## Liver proteome of mice with C26 tumour-induced cachexia, with or without myriocin treatment

Male CD2F1 mice received subcutaneous C26 colon carcinoma cells, which cause cancer cachexia, a wasting syndrome. Tumour-free controls were injected with PBS. Tumour-bearing mice were given either vehicle or myriocin, an inhibitor of serine palmitoyltransferase, the enzyme that catalyses the first step of de novo ceramide and sphingolipid synthesis. Whole liver was then profiled.

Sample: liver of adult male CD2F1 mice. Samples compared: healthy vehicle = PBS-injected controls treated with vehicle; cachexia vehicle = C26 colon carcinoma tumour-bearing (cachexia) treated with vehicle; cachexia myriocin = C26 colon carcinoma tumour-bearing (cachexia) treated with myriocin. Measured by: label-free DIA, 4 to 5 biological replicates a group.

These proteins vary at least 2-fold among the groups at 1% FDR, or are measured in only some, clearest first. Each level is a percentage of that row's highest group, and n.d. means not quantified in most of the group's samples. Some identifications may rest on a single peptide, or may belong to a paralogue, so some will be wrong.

| symbol | accession | protein name | healthy vehicle | cachexia vehicle | cachexia myriocin |
| --- | --- | --- | --- | --- | --- |
| Mt2 | P02798 | Metallothionein-2 | <1 | 100 | 62 |
| Hp | Q61646 | Haptoglobin | 5 | 100 | 66 |
| Prg4 | Q9JM99 | Proteoglycan 4 | 5 | 100 | 69 |
| Orm1 | Q60590 | Alpha-1-acid glycoprotein 1 | 11 | 100 | 90 |
| Itih4 | A6X935 | Inter alpha-trypsin inhibitor, heavy chain 4 | 12 | 100 | 69 |
| Steap4 | Q923B6 | Metalloreductase STEAP4 | 13 | 100 | 60 |
| Itih3 | Q61704 | Inter-alpha-trypsin inhibitor heavy chain H3 | 13 | 100 | 79 |
| Acot1 | O55137 | Acyl-coenzyme A thioesterase 1 | 100 | 18 | 14 |
| Nnmt | O55239 | Nicotinamide N-methyltransferase | 9 | 100 | 79 |
| Fabp5 | Q05816 | Fatty acid-binding protein 5 | 17 | 82 | 100 |
| Isyna1 | Q9JHU9 | Inositol-3-phosphate synthase 1 | 12 | 100 | 87 |
| Hpx | Q91X72 | Hemopexin | 18 | 100 | 88 |
| Ces1e | Q64176 | Carboxylesterase 1E | 100 | 18 | 27 |
| Etnppl | Q8BWU8 | Ethanolamine-phosphate phospho-lyase | 100 | 13 | 19 |
| Acaa1b | Q8VCH0 | 3-ketoacyl-CoA thiolase B, peroxisomal | 100 | 15 | 30 |
| Ngp | O08692 | Neutrophilic granule protein | 16 | 100 | 88 |
| Tmem176b | Q9R1Q6 | Transmembrane protein 176B | 22 | 100 | 97 |
| Serpina3n | Q91WP6 | Serine protease inhibitor A3N | 15 | 100 | 61 |
| Cyp1a2 | P00186 | Cytochrome P450 1A2 | 100 | 19 | 26 |
| Serpina10 | Q8R121 | Protein Z-dependent protease inhibitor | 25 | 100 | 88 |
| Srd5a1 | Q68FF9 | 3-oxo-5-alpha-steroid 4-dehydrogenase 1 | 100 | 17 | 39 |
| Fgb | Q8K0E8 | Fibrinogen beta chain | 26 | 100 | 82 |
| S100a9 | P31725 | Protein S100-A9 | 20 | 92 | 100 |
| Cyp2a5 | P20852 | Cytochrome P450 2A5 | 100 | 13 | 30 |
| Fgg | Q8VCM7 | Fibrinogen gamma chain | 25 | 100 | 77 |
| Mup17 | B5X0G2 | Major urinary protein 17 | 100 | 14 | 30 |
| Ces2c | Q91WG0 | Acylcarnitine hydrolase | 100 | 17 | 16 |
| Mup20 | Q5FW60 | Major urinary protein 20 | 100 | 12 | 12 |
| Fga | E9PV24 | Fibrinogen alpha chain | 25 | 100 | 74 |
| Ctsc | P97821 | Dipeptidyl peptidase 1 | 28 | 100 | 90 |
| Cyp7a1 | Q64505 | Cytochrome P450 7A1 | 100 | 19 | 56 |
| Mup3 | P04939 | Major urinary protein 3 | 100 | 21 | 25 |
| Cd302 | Q9DCG2 | CD302 antigen | 33 | 100 | 72 |
| Tsc22d1 | P62500 | TSC22 domain family protein 1 | 100 | 21 | 24 |
| St3gal1 | P54751 | CMP-N-acetylneuraminate-beta-galactosamide-alpha-2,3-sialyltransferase 1 | 31 | 100 | 83 |
| Mpo | P11247 | Myeloperoxidase | 20 | 100 | 87 |
| S100a8 | P27005 | Protein S100-A8 | 27 | 100 | 97 |
| Csad | Q9DBE0 | Cysteine sulfinic acid decarboxylase | 100 | 23 | 16 |
| Ang | P21570 | Angiogenin | 14 | 100 | 94 |
| Cyp3a11 | Q64459 | Cytochrome P450 3A11 | 100 | 14 | 47 |
| Cyp3a13 | Q64464 | Cytochrome P450 3A13 | 33 | 100 | 80 |
| Minar2 | Q8C4X7 | Major intrinsically disordered NOTCH2-binding receptor 1-like homolog | 100 | 22 | 37 |
| Pycard | Q9EPB4 | Apoptosis-associated speck-like protein containing a CARD | 30 | 78 | 100 |
| Slc39a14 | Q75N73 | Metal cation symporter ZIP14 | 33 | 100 | 77 |
| St3gal4 | Q91Y74 | CMP-N-acetylneuraminate-beta-galactosamide-alpha-2,3-sialyltransferase 4 | 31 | 100 | 69 |
| Ehhadh | Q9DBM2 | Peroxisomal bifunctional enzyme | 100 | 29 | 43 |
| Clec4f | P70194 | C-type lectin domain family 4 member F | 38 | 88 | 100 |
| Basp1 | Q91XV3 | Brain acid soluble protein 1 | 18 | 100 | 79 |
| Ttr | P07309 | Transthyretin | 100 | 29 | 35 |
| C3 | P01027 | Complement C3 | 32 | 100 | 90 |
| Ca3 | P16015 | Carbonic anhydrase 3 | 100 | 34 | 29 |
| Ifitm1 | Q9D103 | Interferon-induced transmembrane protein 1 | 31 | 100 | 87 |
| Gsta2 | P10648 | Glutathione S-transferase A2 | 100 | 20 | 17 |
| B3galt1 | O54904 | Beta-1,3-galactosyltransferase 1 | 25 | 100 | 64 |
| Cyp4v2 | Q9DBW0 | Cytochrome P450 4V2 | 100 | 30 | 35 |
| Inmt | P40936 | Indolethylamine N-methyltransferase | 100 | 32 | 36 |
| Mup1 | P11588 | Major urinary protein 1 | 100 | 22 | 33 |
| Gpr39 | Q5U431 | G-protein coupled receptor 39 | 32 | 100 | 85 |
| Eppk1 | Q8R0W0 | Epiplakin | 41 | 100 | 92 |
| Tat | Q8QZR1 | Tyrosine aminotransferase | 22 | 100 | 35 |
| Flot1 | O08917 | Flotillin-1 | 34 | 100 | 86 |
| Cyp8b1 | O88962 | 7-alpha-hydroxycholest-4-en-3-one 12-alpha-hydroxylase | 100 | 39 | 50 |
| Acsl6 | Q91WC3 | Long-chain-fatty-acid--CoA ligase 6 | 100 | 37 | 36 |
| Litaf | Q9JLJ0 | Lipopolysaccharide-induced tumor necrosis factor-alpha factor homolog | 34 | 100 | 64 |
| Slc3a1 | Q91WV7 | Amino acid transporter heavy chain SLC3A1 | 32 | 100 | 74 |
| Ambp | Q07456 | Protein AMBP | 38 | 100 | 89 |
| Casp1 | P29452 | Caspase-1 | 28 | 100 | 98 |
| Cyp2c23 | E9Q5K4 | Cytochrome P450 2C44 | 100 | 34 | 37 |
| Cd44 | P15379 | CD44 antigen | 38 | 100 | 99 |
| Cd163 | Q2VLH6 | Scavenger receptor cysteine-rich type 1 protein M130 | 37 | 100 | 93 |
| Acsl1 | P41216 | Long-chain-fatty-acid--CoA ligase 1 | 100 | 34 | 35 |
| Lpgat1 | Q91YX5 | Acyl-CoA:lysophosphatidylglycerol acyltransferase 1 | 34 | 100 | 88 |
| Tacc2 | Q9JJG0 | Transforming acidic coiled-coil-containing protein 2 | 31 | 100 | 85 |
| Rab4b | Q91ZR1 | Ras-related protein Rab-4B | 37 | 100 | 83 |
| Hsd17b6 | Q9R092 | 17-beta-hydroxysteroid dehydrogenase type 6 | 100 | 26 | 34 |
| Ephx1 | Q9D379 | Epoxide hydrolase 1 | 100 | 30 | 33 |
| Icam1 | P13597 | Intercellular adhesion molecule 1 | 43 | 100 | 84 |
| Ppm1l | Q8BHN0 | Protein phosphatase 1L | 38 | 100 | 83 |
| Acnat2 | Q8BGG9 | Acyl-coenzyme A amino acid N-acyltransferase 2 | 22 | 100 | 98 |
| Aox1 | O54754 | Aldehyde oxidase 1 | 100 | 36 | 36 |
| Cyp2c29 | Q64458 | Cytochrome P450 2C29 | 100 | 36 | 54 |
| Aif1 | O70200 | Allograft inflammatory factor 1 | 40 | 100 | 89 |
| Cyp2c39 | P56656 | Cytochrome P450 2C39 | 26 | 93 | 100 |
| Cfh | P06909 | Complement factor H | 36 | 100 | 93 |
| Trex1 | Q91XB0 | Three-prime repair exonuclease 1 | 37 | 100 | 94 |
| Csf1r | P09581 | Macrophage colony-stimulating factor 1 receptor | 37 | 100 | 99 |
| Gjb2 | Q00977 | Gap junction beta-2 protein | 36 | 100 | 79 |
| Aox3 | G3X982 | Aldehyde oxidase 3 | 100 | 33 | 27 |
| Ifi44l | Q9BDB7 | Interferon-induced protein 44-like | 36 | 80 | 100 |
| Stat3 | P42227 | Signal transducer and activator of transcription 3 | 46 | 100 | 97 |
| Hacd2 | Q9D3B1 | Very-long-chain (3R)-3-hydroxyacyl-CoA dehydratase 2 | 100 | 33 | 44 |
| Cpb2 | Q9JHH6 | Carboxypeptidase B2 | 41 | 100 | 73 |
| Ly6e | Q64253 | Lymphocyte antigen 6E | 35 | 65 | 100 |
| Emilin1 | Q99K41 | EMILIN-1 | 46 | 100 | 99 |
| Lyz2 | P08905 | Lysozyme C-2 | 37 | 90 | 100 |
| Rnase4 | Q9JJH1 | Ribonuclease 4 | 44 | 100 | 92 |
| Flot2 | Q60634 | Flotillin-2 | 39 | 100 | 84 |
| Slco1a1 | Q9QXZ6 | Solute carrier organic anion transporter family member 1A1 | 100 | 28 | 34 |
| Elmo2 | Q8BHL5 | Engulfment and cell motility protein 2 | 100 | 28 | 37 |
| Thrsp | Q62264 | Thyroid hormone-inducible hepatic protein | 100 | 31 | 58 |
| Uox | P25688 | Uricase | 100 | 36 | 51 |
| Ugp2 | Q91ZJ5 | UTP--glucose-1-phosphate uridylyltransferase | 100 | 42 | 49 |
| Aldh3a2 | P47740 | Aldehyde dehydrogenase family 3 member A2 | 100 | 41 | 38 |
| Mustn1 | Q99JI1 | Musculoskeletal embryonic nuclear protein 1 | 32 | 100 | 91 |
| Gabarapl1 | Q8R3R8 | Gamma-aminobutyric acid receptor-associated protein-like 1 | 100 | 40 | 60 |
| Acmsd | Q8R519 | 2-amino-3-carboxymuconate-6-semialdehyde decarboxylase | 100 | 36 | 79 |
| Pah | P16331 | Phenylalanine-4-hydroxylase | 100 | 43 | 51 |
| Coq8a | Q60936 | Atypical kinase COQ8A, mitochondrial | 100 | 44 | 56 |
| Ltf | P08071 | Lactotransferrin | 37 | 100 | 82 |
| Fermt3 | Q8K1B8 | Fermitin family homolog 3 | 47 | 100 | 84 |
| Dynll1 | P63168 | Dynein light chain 1, cytoplasmic | 48 | 100 | 92 |
| Fn1 | P11276 | Fibronectin | 49 | 100 | 96 |
| Lactb2 | Q99KR3 | Endoribonuclease LACTB2 | 100 | 42 | 50 |
| Ptp4a1 | Q63739 | Protein tyrosine phosphatase type IVA 1 | 34 | 100 | 66 |
| Qsox1 | Q8BND5 | Sulfhydryl oxidase 1 | 44 | 100 | 89 |
| Phyh | O35386 | Phytanoyl-CoA dioxygenase, peroxisomal | 100 | 42 | 47 |
| Sgk2 | Q9QZS5 | Serine/threonine-protein kinase Sgk2 | 100 | 44 | 54 |
| Hpgd | Q8VCC1 | 15-hydroxyprostaglandin dehydrogenase [NAD(+)] | 100 | 40 | 46 |
| Bin2 | D3Z6Q9 | Bridging integrator 2 | 46 | 100 | 95 |
| Vtn | P29788 | Vitronectin | 47 | 100 | 79 |
| Chpt1 | Q8C025 | Cholinephosphotransferase 1 | 100 | 56 | 46 |
| Fmo1 | P50285 | Flavin-containing monooxygenase 1 | 100 | 47 | 55 |
| Paqr9 | Q6TCG2 | Membrane progesterone receptor epsilon | 40 | 100 | 91 |
| B4galt1 | P15535 | Beta-1,4-galactosyltransferase 1 | 46 | 100 | 79 |
| Etv6 | P97360 | Transcription factor ETV6 | 38 | 75 | 100 |
| Ptpn1 | P35821 | Tyrosine-protein phosphatase non-receptor type 1 | 50 | 98 | 100 |
| Msr1 | P30204 | Macrophage scavenger receptor types I and II | 50 | 100 | 98 |
| Tgm2 | P21981 | Protein-glutamine gamma-glutamyltransferase 2 | 48 | 94 | 100 |
| Rbm3 | O89086 | RNA-binding protein 3 | 44 | 100 | 99 |
| Mgmt | P26187 | Methylated-DNA--protein-cysteine methyltransferase | 100 | n.d. | 29 |
| Abcd3 | P55096 | ATP-binding cassette sub-family D member 3 | 100 | 45 | 54 |
| Fkbp5 | Q64378 | Peptidyl-prolyl cis-trans isomerase FKBP5 | 39 | 100 | 61 |
| Ces1d | Q8VCT4 | Carboxylesterase 1D | 100 | 48 | 54 |
| Ormdl3 | Q9CPZ6 | ORM1-like protein 3 | 100 | 59 | 41 |
| Saa4 | P31532 | Serum amyloid A-4 protein | 50 | 92 | 100 |
| Man1a2 | P39098 | Mannosyl-oligosaccharide 1,2-alpha-mannosidase IB | 46 | 100 | 84 |
| Mat1a | Q91X83 | S-adenosylmethionine synthase isoform type-1 | 39 | 100 | 89 |
| Apbb1ip | Q8R5A3 | Amyloid beta A4 precursor protein-binding family B member 1-interacting protein | 38 | 81 | 100 |
| Man2a1 | P27046 | Alpha-mannosidase 2 | 49 | 100 | 95 |
| Ephx2 | P34914 | Bifunctional epoxide hydrolase 2 | 100 | 49 | 46 |
| Psmb10 | O35955 | Proteasome subunit beta type-10 | 47 | 95 | 100 |
| As3mt | Q91WU5 | Arsenite methyltransferase | 49 | 100 | 94 |
| Kng1 | O08677 | Kininogen-1 | 45 | 100 | 92 |
| Plek | Q9JHK5 | Pleckstrin | 38 | 100 | 84 |
| P18528 | P18528 | Ig heavy chain V region 6.96 | 100 | 44 | 42 |
| Fcgr2 | P08101 | Low affinity immunoglobulin gamma Fc region receptor II | 45 | 100 | 70 |
| Scp2 | P32020 | Sterol carrier protein 2 | 100 | 43 | 43 |
| Rcn1 | Q05186 | Reticulocalbin-1 | 47 | 100 | 93 |
| Ighg1 | P01868 | Ig gamma-1 chain C region secreted form | 46 | 100 | 90 |
| Slc38a3 | Q9DCP2 | Sodium-coupled neutral amino acid transporter 3 | 42 | 100 | 70 |
| Cmtm6 | Q9CZ69 | CKLF-like MARVEL transmembrane domain-containing protein 6 | 37 | 100 | 94 |
| Cyp2f2 | P33267 | Cytochrome P450 2F2 | 100 | 46 | 62 |
| Ddc | O88533 | Aromatic-L-amino-acid decarboxylase | 100 | 50 | 57 |
| Rab30 | Q923S9 | Ras-related protein Rab-30 | 43 | 100 | 60 |
| Mug1 | P28665 | Murinoglobulin-1 | 100 | 55 | 48 |
| Ifit1 | Q64282 | Antiviral innate immune response effector IFIT1 | 42 | 79 | 100 |
| Fabp1 | P12710 | Fatty acid-binding protein, liver | 100 | 49 | 57 |
| Ugt2b17 | P17717 | UDP-glucuronosyltransferase 2B17 | 100 | 47 | 50 |
| Ripk1 | Q60855 | Receptor-interacting serine/threonine-protein kinase 1 | 49 | 98 | 100 |
| Ces2e | Q8BK48 | Pyrethroid hydrolase Ces2e | 100 | 45 | 52 |
| Cpd | O89001 | Carboxypeptidase D | 100 | 43 | 34 |
| Ifitm2 | Q99J93 | Interferon-induced transmembrane protein 2 | 44 | 100 | 64 |
| Apoc3 | P33622 | Apolipoprotein C-III | 100 | 45 | 49 |
| Pex11a | Q9Z211 | Peroxisomal membrane protein 11A | 100 | 46 | 42 |
| Psmb8 | P28063 | Proteasome subunit beta type-8 | 49 | 81 | 100 |
| Cwf19l2 | Q8BG79 | CWF19-like protein 2 | 100 | 44 | 47 |
| Ttc39c | Q8VE09 | Tetratricopeptide repeat protein 39C | 100 | 49 | 60 |
| Abcg2 | Q7TMS5 | Broad substrate specificity ATP-binding cassette transporter ABCG2 | 100 | 50 | 48 |
| Cyp2d9 | P11714 | Cytochrome P450 2D9 | 100 | 49 | 57 |
| Apoc2 | Q05020 | Apolipoprotein C-II | 100 | 41 | 62 |
| Paqr7 | Q80ZE4 | Membrane progestin receptor alpha | 100 | n.d. | 43 |
| Cat | P24270 | Catalase | 100 | 46 | 60 |
| Acbd5 | Q5XG73 | Acyl-CoA-binding domain-containing protein 5 | 100 | 44 | 56 |
| Retsat | Q64FW2 | All-trans-retinol 13,14-reductase | 100 | 51 | 42 |
| Pla2g6 | P97819 | 85/88 kDa calcium-independent phospholipase A2 | 100 | 48 | 52 |
| Aacs | Q9D2R0 | Acetoacetyl-CoA synthetase | 100 | 45 | 66 |
| Itgb2 | P11835 | Integrin beta-2 | 47 | 100 | 95 |
| Cyp2c50 | Q91X77 | Cytochrome P450 2C50 | 100 | 45 | 58 |
| Ldlr | P35951 | Low-density lipoprotein receptor | 100 | 58 | 49 |
| Uqcc5 | Q8C1Q6 | Ubiquinol-cytochrome c reductase complex assembly factor 5 | 100 | 47 | 70 |
| Itgb3 | O54890 | Integrin beta-3 | 49 | 100 | 88 |
| Ces3a | Q63880 | Carboxylesterase 3A | 100 | 50 | 56 |
| Afmid | Q8K4H1 | Kynurenine formamidase | 100 | 50 | 65 |
| H2-L | P01897 | H-2 class I histocompatibility antigen, L-D alpha chain | 47 | 86 | 100 |
| Pja1 | O55176 | E3 ubiquitin-protein ligase Praja-1 | 100 | 41 | 49 |
| Slc22a27 | Q76M72 | Solute carrier family 22 member 27 | 100 | 43 | 51 |
| Clca3a1 | Q9QX15 | Calcium-activated chloride channel regulator 3A-1 | 42 | 100 | 75 |
| Rpa3 | Q9CQ71 | Replication protein A 14 kDa subunit | 45 | 48 | 100 |
| Fetub | Q9QXC1 | Fetuin-B | 41 | 100 | 87 |
| Fas | P25446 | Tumor necrosis factor receptor superfamily member 6 | 46 | 94 | 100 |
| Edc3 | Q8K2D3 | Enhancer of mRNA-decapping protein 3 | 46 | 100 | 84 |
| Aox2 | Q5SGK3 | Aldehyde oxidase 2 | 100 | n.d. | 44 |
| Ppp1r14b | Q62084 | Protein phosphatase 1 regulatory subunit 14B | 49 | 100 | 99 |
| Tmem177 | Q8BPE4 | Transmembrane protein 177 | 100 | 43 | 69 |
| Zc3h13 | E9Q784 | Zinc finger CCCH domain-containing protein 13 | 42 | 77 | 100 |
| Tram2 | Q924Z5 | Translocating chain-associated membrane protein 2 | 48 | 100 | 84 |
| Cd5l | Q9QWK4 | CD5 antigen-like | 45 | 92 | 100 |
| Tnfrsf1a | P25118 | Tumor necrosis factor receptor superfamily member 1A | 48 | 100 | 91 |
| Fcer1g | P20491 | High affinity immunoglobulin epsilon receptor subunit gamma | 48 | 92 | 100 |
| Sec22a | Q8BH47 | Vesicle-trafficking protein SEC22a | 43 | 100 | 94 |
| Homer2 | Q9QWW1 | Homer protein homolog 2 | 100 | 57 | 47 |
| Cfd | P03953 | Complement factor D | 100 | 49 | 69 |
| Hsd3b5 | Q61694 | NADPH-dependent 3-keto-steroid reductase Hsd3b5 | 100 | 45 | 43 |
| Q8K039 | Q8K039 | Uncharacterized protein KIAA1143 homolog | 44 | 100 | 73 |
| Mup2 | P11589 | Major urinary protein 2 | 100 | 50 | 55 |
| Amy1 | P00687 | Alpha-amylase 1 | 100 | 45 | 55 |
| Ormdl1 | Q921I0 | ORM1-like protein 1 | 100 | 46 | 54 |
| Epdr1 | Q99M71 | Mammalian ependymin-related protein 1 | 50 | 100 | 89 |
| P01741 | P01741 | Ig heavy chain V region | 47 | 100 | 84 |
| Pctp | P53808 | Phosphatidylcholine transfer protein | 100 | 49 | 61 |
| Ehmt2 | Q9Z148 | Histone-lysine N-methyltransferase EHMT2 | 49 | 100 | 84 |
| Plekhf1 | Q3TB82 | Pleckstrin homology domain-containing family F member 1 | 100 | 50 | 75 |

Acute-phase and inflammation-responsive proteins peak in the livers of vehicle-treated tumour-bearing mice and stay high under myriocin. These include haptoglobin, alpha-1-acid glycoprotein, inter-alpha-trypsin inhibitor heavy chains, fibrinogen chains, hemopexin, Serpina3n and metallothionein-2. Major urinary proteins, Cyp1a2, Cyp2a5, carboxylesterases and Acot1 are highest in tumour-free livers, a shift typical of the hepatic response to systemic inflammation. The neutrophil proteins Ngp and S100a9 rise with the tumour, which may reflect infiltrating or circulating immune cells rather than changes in hepatocytes.